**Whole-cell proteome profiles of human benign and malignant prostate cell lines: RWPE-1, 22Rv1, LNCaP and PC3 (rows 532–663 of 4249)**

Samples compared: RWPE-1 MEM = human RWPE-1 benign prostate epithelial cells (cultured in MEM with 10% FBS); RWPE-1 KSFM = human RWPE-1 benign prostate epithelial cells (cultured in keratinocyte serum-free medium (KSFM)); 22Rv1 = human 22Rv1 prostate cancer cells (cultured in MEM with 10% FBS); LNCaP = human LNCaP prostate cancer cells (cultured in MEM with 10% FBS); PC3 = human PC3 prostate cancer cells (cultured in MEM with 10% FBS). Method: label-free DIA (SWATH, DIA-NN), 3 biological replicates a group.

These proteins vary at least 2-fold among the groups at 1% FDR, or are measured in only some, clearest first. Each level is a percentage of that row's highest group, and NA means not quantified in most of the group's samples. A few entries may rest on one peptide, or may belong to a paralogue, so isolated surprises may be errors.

PM20D2 | RWPE-1 MEM = 70, RWPE-1 KSFM = 100, 22Rv1 = 23, LNCaP = NA, PC3 = 18
SFXN2 | RWPE-1 MEM = 34, RWPE-1 KSFM = 40, 22Rv1 = 30, LNCaP = 100, PC3 = 10
APOL2 | RWPE-1 MEM = 83, RWPE-1 KSFM = 14, 22Rv1 = NA, LNCaP = 63, PC3 = 100
SERPINB1 | RWPE-1 MEM = 29, RWPE-1 KSFM = 23, 22Rv1 = 77, LNCaP = NA, PC3 = 100
TAX1BP3 | RWPE-1 MEM = 100, RWPE-1 KSFM = 58, 22Rv1 = 21, LNCaP = 26, PC3 = 37
COASY | RWPE-1 MEM = 85, RWPE-1 KSFM = 100, 22Rv1 = 38, LNCaP = 51, PC3 = 23
PLEKHF2 | RWPE-1 MEM = 80, RWPE-1 KSFM = 68, 22Rv1 = 51, LNCaP = 18, PC3 = 100
RBP7 | RWPE-1 MEM = 9, RWPE-1 KSFM = NA, 22Rv1 = 40, LNCaP = 16, PC3 = 100
REEP6 | RWPE-1 MEM = NA, RWPE-1 KSFM = 17, 22Rv1 = 31, LNCaP = 100, PC3 = 99
PBXIP1 | RWPE-1 MEM = 28, RWPE-1 KSFM = 26, 22Rv1 = 16, LNCaP = 20, PC3 = 100
VASP | RWPE-1 MEM = 80, RWPE-1 KSFM = 94, 22Rv1 = 33, LNCaP = 23, PC3 = 100
DDX27 | RWPE-1 MEM = 100, RWPE-1 KSFM = 98, 22Rv1 = 24, LNCaP = 25, PC3 = 31
SLC12A7 | RWPE-1 MEM = 22, RWPE-1 KSFM = 17, 22Rv1 = 100, LNCaP = 87, PC3 = 52
ISG20 | RWPE-1 MEM = 41, RWPE-1 KSFM = 9, 22Rv1 = 21, LNCaP = 42, PC3 = 100
STXBP2 | RWPE-1 MEM = 47, RWPE-1 KSFM = 40, 22Rv1 = 33, LNCaP = 21, PC3 = 100
LYPLAL1 | RWPE-1 MEM = 66, RWPE-1 KSFM = 70, 22Rv1 = 27, LNCaP = 100, PC3 = 26
COMT | RWPE-1 MEM = 20, RWPE-1 KSFM = 25, 22Rv1 = 75, LNCaP = 100, PC3 = 21
PTGR2 | RWPE-1 MEM = 25, RWPE-1 KSFM = 36, 22Rv1 = 83, LNCaP = 100, PC3 = 27
ARL2 | RWPE-1 MEM = 23, RWPE-1 KSFM = 29, 22Rv1 = 60, LNCaP = 100, PC3 = 69
RPL18A | RWPE-1 MEM = 21, RWPE-1 KSFM = 28, 22Rv1 = 100, LNCaP = 87, PC3 = 81
ERAP1 | RWPE-1 MEM = 96, RWPE-1 KSFM = 100, 22Rv1 = 27, LNCaP = 25, PC3 = 57
FKBP9 | RWPE-1 MEM = 25, RWPE-1 KSFM = 19, 22Rv1 = 18, LNCaP = 19, PC3 = 100
SIGIRR | RWPE-1 MEM = 21, RWPE-1 KSFM = 17, 22Rv1 = 72, LNCaP = 100, PC3 = 46
SLC25A33 | RWPE-1 MEM = 17, RWPE-1 KSFM = 13, 22Rv1 = 57, LNCaP = 100, PC3 = 14
PYCR3 | RWPE-1 MEM = 25, RWPE-1 KSFM = 33, 22Rv1 = 17, LNCaP = 100, PC3 = 42
HACD2 | RWPE-1 MEM = 91, RWPE-1 KSFM = 100, 22Rv1 = 40, LNCaP = 22, PC3 = 21
MYH14 | RWPE-1 MEM = 46, RWPE-1 KSFM = 30, 22Rv1 = 100, LNCaP = 21, PC3 = 20
LBR | RWPE-1 MEM = 74, RWPE-1 KSFM = 89, 22Rv1 = 100, LNCaP = 49, PC3 = 26
CMC1 | RWPE-1 MEM = 16, RWPE-1 KSFM = 15, 22Rv1 = 44, LNCaP = 100, PC3 = 46
PDIA5 | RWPE-1 MEM = 23, RWPE-1 KSFM = 30, 22Rv1 = 75, LNCaP = 100, PC3 = 96
EXOC6B | RWPE-1 MEM = 55, RWPE-1 KSFM = 50, 22Rv1 = 36, LNCaP = 19, PC3 = 100
CD151 | RWPE-1 MEM = 27, RWPE-1 KSFM = 16, 22Rv1 = 23, LNCaP = 21, PC3 = 100
HINT2 | RWPE-1 MEM = 34, RWPE-1 KSFM = 38, 22Rv1 = 49, LNCaP = 100, PC3 = 17
ANLN | RWPE-1 MEM = 26, RWPE-1 KSFM = 70, 22Rv1 = 37, LNCaP = 15, PC3 = 100
FDPS | RWPE-1 MEM = 46, RWPE-1 KSFM = 55, 22Rv1 = 100, LNCaP = 23, PC3 = 30
CLIC3 | RWPE-1 MEM = 100, RWPE-1 KSFM = 46, 22Rv1 = 26, LNCaP = NA, PC3 = 18
CAMK1 | RWPE-1 MEM = 31, RWPE-1 KSFM = 16, 22Rv1 = 52, LNCaP = 56, PC3 = 100
COBLL1 | RWPE-1 MEM = 100, RWPE-1 KSFM = 89, 22Rv1 = 26, LNCaP = 79, PC3 = 24
UNC13B | RWPE-1 MEM = 18, RWPE-1 KSFM = 25, 22Rv1 = 100, LNCaP = 35, PC3 = 40
PPP1R18 | RWPE-1 MEM = 64, RWPE-1 KSFM = 38, 22Rv1 = 16, LNCaP = NA, PC3 = 100
PLEKHF1 | RWPE-1 MEM = 72, RWPE-1 KSFM = 68, 22Rv1 = 48, LNCaP = 14, PC3 = 100
FHL1 | RWPE-1 MEM = 13, RWPE-1 KSFM = 16, 22Rv1 = NA, LNCaP = NA, PC3 = 100
PALS2 | RWPE-1 MEM = 21, RWPE-1 KSFM = 29, 22Rv1 = 65, LNCaP = 100, PC3 = 51
HSPA2 | RWPE-1 MEM = 100, RWPE-1 KSFM = 81, 22Rv1 = 23, LNCaP = 33, PC3 = 26
PNPLA6 | RWPE-1 MEM = 27, RWPE-1 KSFM = 28, 22Rv1 = 33, LNCaP = 21, PC3 = 100
MBOAT2 | RWPE-1 MEM = 20, RWPE-1 KSFM = 15, 22Rv1 = 19, LNCaP = 100, PC3 = 26
KIAA1217 | RWPE-1 MEM = 85, RWPE-1 KSFM = 100, 22Rv1 = 9, LNCaP = 52, PC3 = 68
ACOT7 | RWPE-1 MEM = 40, RWPE-1 KSFM = 48, 22Rv1 = 25, LNCaP = 24, PC3 = 100
ADO | RWPE-1 MEM = 21, RWPE-1 KSFM = 20, 22Rv1 = 29, LNCaP = 61, PC3 = 100
ATPAF2 | RWPE-1 MEM = 21, RWPE-1 KSFM = 29, 22Rv1 = 59, LNCaP = 100, PC3 = 26
AGRN | RWPE-1 MEM = 73, RWPE-1 KSFM = 88, 22Rv1 = 27, LNCaP = 18, PC3 = 100
BCAR3 | RWPE-1 MEM = 38, RWPE-1 KSFM = 44, 22Rv1 = NA, LNCaP = 11, PC3 = 100
TKFC | RWPE-1 MEM = 25, RWPE-1 KSFM = 25, 22Rv1 = 56, LNCaP = 100, PC3 = 42
TIGAR | RWPE-1 MEM = 100, RWPE-1 KSFM = 81, 22Rv1 = 20, LNCaP = 45, PC3 = 30
MYO1E | RWPE-1 MEM = 100, RWPE-1 KSFM = 98, 22Rv1 = 21, LNCaP = 23, PC3 = 69
POGLUT3 | RWPE-1 MEM = 18, RWPE-1 KSFM = 14, 22Rv1 = 22, LNCaP = NA, PC3 = 100
SULT1A1 | RWPE-1 MEM = 18, RWPE-1 KSFM = 22, 22Rv1 = NA, LNCaP = 100, PC3 = NA
FOXRED1 | RWPE-1 MEM = 24, RWPE-1 KSFM = 29, 22Rv1 = 71, LNCaP = 100, PC3 = 55
SIL1 | RWPE-1 MEM = 41, RWPE-1 KSFM = 56, 22Rv1 = 21, LNCaP = 100, PC3 = NA
THTPA | RWPE-1 MEM = 21, RWPE-1 KSFM = 21, 22Rv1 = 36, LNCaP = 100, PC3 = 20
STARD13 | RWPE-1 MEM = 100, RWPE-1 KSFM = 78, 22Rv1 = 11, LNCaP = 8, PC3 = 14
NXN | RWPE-1 MEM = 93, RWPE-1 KSFM = 100, 22Rv1 = NA, LNCaP = 20, PC3 = 23
NUDT1 | RWPE-1 MEM = 40, RWPE-1 KSFM = 60, 22Rv1 = 100, LNCaP = 52, PC3 = 19
GFUS | RWPE-1 MEM = 20, RWPE-1 KSFM = 20, 22Rv1 = 33, LNCaP = 25, PC3 = 100
ACTN4 | RWPE-1 MEM = 100, RWPE-1 KSFM = 85, 22Rv1 = 41, LNCaP = 25, PC3 = 83
GUK1 | RWPE-1 MEM = 26, RWPE-1 KSFM = 21, 22Rv1 = 61, LNCaP = 49, PC3 = 100
PRKACB | RWPE-1 MEM = NA, RWPE-1 KSFM = NA, 22Rv1 = 15, LNCaP = 100, PC3 = 47
EEF2K | RWPE-1 MEM = 63, RWPE-1 KSFM = 100, 22Rv1 = 25, LNCaP = 19, PC3 = 20
TARS2 | RWPE-1 MEM = 25, RWPE-1 KSFM = 32, 22Rv1 = 100, LNCaP = 57, PC3 = 51
SPINT1 | RWPE-1 MEM = 100, RWPE-1 KSFM = 40, 22Rv1 = 25, LNCaP = 35, PC3 = 22
GLRX3 | RWPE-1 MEM = 96, RWPE-1 KSFM = 100, 22Rv1 = 31, LNCaP = 30, PC3 = 28
SEPTIN6 | RWPE-1 MEM = 15, RWPE-1 KSFM = 20, 22Rv1 = 16, LNCaP = 31, PC3 = 100
MTHFS | RWPE-1 MEM = 40, RWPE-1 KSFM = 37, 22Rv1 = 24, LNCaP = 100, PC3 = 19
PRKACA | RWPE-1 MEM = 28, RWPE-1 KSFM = 27, 22Rv1 = 69, LNCaP = 54, PC3 = 100
NDUFAF2 | RWPE-1 MEM = 77, RWPE-1 KSFM = 100, 22Rv1 = 25, LNCaP = 31, PC3 = 19
BAIAP2 | RWPE-1 MEM = 97, RWPE-1 KSFM = 100, 22Rv1 = 26, LNCaP = 62, PC3 = 29
B4GAT1 | RWPE-1 MEM = 12, RWPE-1 KSFM = NA, 22Rv1 = 30, LNCaP = 100, PC3 = 64
DDI2 | RWPE-1 MEM = 100, RWPE-1 KSFM = 98, 22Rv1 = 86, LNCaP = 78, PC3 = 23
HPRT1 | RWPE-1 MEM = 50, RWPE-1 KSFM = 56, 22Rv1 = 92, LNCaP = 19, PC3 = 100
NDRG2 | RWPE-1 MEM = 22, RWPE-1 KSFM = 23, 22Rv1 = 19, LNCaP = 100, PC3 = NA
TRUB1 | RWPE-1 MEM = 27, RWPE-1 KSFM = 40, 22Rv1 = 40, LNCaP = 100, PC3 = 23
CTBP2 | RWPE-1 MEM = 91, RWPE-1 KSFM = 100, 22Rv1 = 23, LNCaP = 54, PC3 = 31
RBM24 | RWPE-1 MEM = 5, RWPE-1 KSFM = 36, 22Rv1 = 12, LNCaP = 100, PC3 = 20
XPO7 | RWPE-1 MEM = 25, RWPE-1 KSFM = 30, 22Rv1 = 100, LNCaP = 69, PC3 = 72
FAF1 | RWPE-1 MEM = 79, RWPE-1 KSFM = 79, 22Rv1 = 100, LNCaP = 73, PC3 = 24
TES | RWPE-1 MEM = 67, RWPE-1 KSFM = 70, 22Rv1 = 35, LNCaP = 25, PC3 = 100
AK4 | RWPE-1 MEM = 27, RWPE-1 KSFM = 31, 22Rv1 = 26, LNCaP = 100, PC3 = 50
TRAM1 | RWPE-1 MEM = 35, RWPE-1 KSFM = 46, 22Rv1 = 29, LNCaP = 20, PC3 = 100
VMA22 | RWPE-1 MEM = 36, RWPE-1 KSFM = 15, 22Rv1 = 63, LNCaP = 93, PC3 = 100
GRK2 | RWPE-1 MEM = 31, RWPE-1 KSFM = 23, 22Rv1 = 53, LNCaP = 100, PC3 = 75
TMEM179B | RWPE-1 MEM = 24, RWPE-1 KSFM = 15, 22Rv1 = 29, LNCaP = 100, PC3 = 64
NOLC1 | RWPE-1 MEM = 70, RWPE-1 KSFM = 100, 22Rv1 = 46, LNCaP = 48, PC3 = 20
ADSL | RWPE-1 MEM = 24, RWPE-1 KSFM = 32, 22Rv1 = 51, LNCaP = 100, PC3 = 48
CDC42EP2 | RWPE-1 MEM = 6, RWPE-1 KSFM = NA, 22Rv1 = NA, LNCaP = NA, PC3 = 100
TMEM230 | RWPE-1 MEM = 15, RWPE-1 KSFM = 25, 22Rv1 = 24, LNCaP = 51, PC3 = 100
BTAF1 | RWPE-1 MEM = 65, RWPE-1 KSFM = 73, 22Rv1 = 56, LNCaP = 100, PC3 = 22
SAMHD1 | RWPE-1 MEM = 39, RWPE-1 KSFM = 26, 22Rv1 = 37, LNCaP = 34, PC3 = 100
GRB2 | RWPE-1 MEM = 34, RWPE-1 KSFM = 22, 22Rv1 = 33, LNCaP = 46, PC3 = 100
FERMT1 | RWPE-1 MEM = 72, RWPE-1 KSFM = 100, 22Rv1 = 21, LNCaP = 33, PC3 = 62
SQSTM1 | RWPE-1 MEM = 100, RWPE-1 KSFM = 35, 22Rv1 = 21, LNCaP = 28, PC3 = 64
OTULINL | RWPE-1 MEM = 12, RWPE-1 KSFM = 12, 22Rv1 = 28, LNCaP = 42, PC3 = 100
PIR | RWPE-1 MEM = 21, RWPE-1 KSFM = 22, 22Rv1 = 51, LNCaP = 100, PC3 = 67
RIPK2 | RWPE-1 MEM = 30, RWPE-1 KSFM = 22, 22Rv1 = 36, LNCaP = 17, PC3 = 100
EEPD1 | RWPE-1 MEM = NA, RWPE-1 KSFM = 12, 22Rv1 = 25, LNCaP = 46, PC3 = 100
PPT1 | RWPE-1 MEM = 55, RWPE-1 KSFM = 48, 22Rv1 = 47, LNCaP = 100, PC3 = 21
IFIT2 | RWPE-1 MEM = 100, RWPE-1 KSFM = 9, 22Rv1 = NA, LNCaP = 5, PC3 = 30
ACADS | RWPE-1 MEM = 22, RWPE-1 KSFM = 26, 22Rv1 = 100, LNCaP = 90, PC3 = 96
TMED4 | RWPE-1 MEM = 25, RWPE-1 KSFM = 28, 22Rv1 = 100, LNCaP = 74, PC3 = 44
TRNT1 | RWPE-1 MEM = 26, RWPE-1 KSFM = 27, 22Rv1 = 62, LNCaP = 100, PC3 = 26
F11R | RWPE-1 MEM = 100, RWPE-1 KSFM = 80, 22Rv1 = 25, LNCaP = 22, PC3 = 28
PDLIM5 | RWPE-1 MEM = 100, RWPE-1 KSFM = 35, 22Rv1 = 24, LNCaP = 53, PC3 = 60
UBE2O | RWPE-1 MEM = 25, RWPE-1 KSFM = 26, 22Rv1 = 45, LNCaP = 34, PC3 = 100
CUL2 | RWPE-1 MEM = 38, RWPE-1 KSFM = 37, 22Rv1 = 28, LNCaP = 34, PC3 = 100
GNL3 | RWPE-1 MEM = 43, RWPE-1 KSFM = 40, 22Rv1 = 37, LNCaP = 100, PC3 = 26
PPP1R13L | RWPE-1 MEM = 100, RWPE-1 KSFM = 61, 22Rv1 = 20, LNCaP = NA, PC3 = 23
NHERF1 | RWPE-1 MEM = 100, RWPE-1 KSFM = 37, 22Rv1 = 22, LNCaP = 50, PC3 = 63
VDAC2 | RWPE-1 MEM = 89, RWPE-1 KSFM = 100, 22Rv1 = 28, LNCaP = 37, PC3 = 73
ECH1 | RWPE-1 MEM = 27, RWPE-1 KSFM = 29, 22Rv1 = 66, LNCaP = 100, PC3 = 21
LRATD2 | RWPE-1 MEM = 25, RWPE-1 KSFM = 23, 22Rv1 = 27, LNCaP = 32, PC3 = 100
ATP1A1 | RWPE-1 MEM = 55, RWPE-1 KSFM = 72, 22Rv1 = 45, LNCaP = 100, PC3 = 28
AKAP12 | RWPE-1 MEM = 20, RWPE-1 KSFM = 30, 22Rv1 = 29, LNCaP = 20, PC3 = 100
XPNPEP3 | RWPE-1 MEM = 30, RWPE-1 KSFM = 23, 22Rv1 = 44, LNCaP = 100, PC3 = 38
ESRP1 | RWPE-1 MEM = 100, RWPE-1 KSFM = 99, 22Rv1 = 99, LNCaP = 60, PC3 = 22
FOSL1 | RWPE-1 MEM = 5, RWPE-1 KSFM = NA, 22Rv1 = NA, LNCaP = NA, PC3 = 100
STAT2 | RWPE-1 MEM = 30, RWPE-1 KSFM = 20, 22Rv1 = 21, LNCaP = 16, PC3 = 100
KLK2 | RWPE-1 MEM = NA, RWPE-1 KSFM = NA, 22Rv1 = 11, LNCaP = 100, PC3 = NA
NUDCD3 | RWPE-1 MEM = 24, RWPE-1 KSFM = 23, 22Rv1 = 65, LNCaP = 44, PC3 = 100
RHEB | RWPE-1 MEM = 28, RWPE-1 KSFM = 23, 22Rv1 = 70, LNCaP = 40, PC3 = 100
BRAF | RWPE-1 MEM = NA, RWPE-1 KSFM = 11, 22Rv1 = 100, LNCaP = 69, PC3 = 40
ACSL3 | RWPE-1 MEM = 71, RWPE-1 KSFM = 85, 22Rv1 = 29, LNCaP = 100, PC3 = 41
PRKD1 | RWPE-1 MEM = 29, RWPE-1 KSFM = 23, 22Rv1 = 19, LNCaP = 100, PC3 = 16
AHNAK2 | RWPE-1 MEM = 65, RWPE-1 KSFM = 100, 22Rv1 = 13, LNCaP = 5, PC3 = 61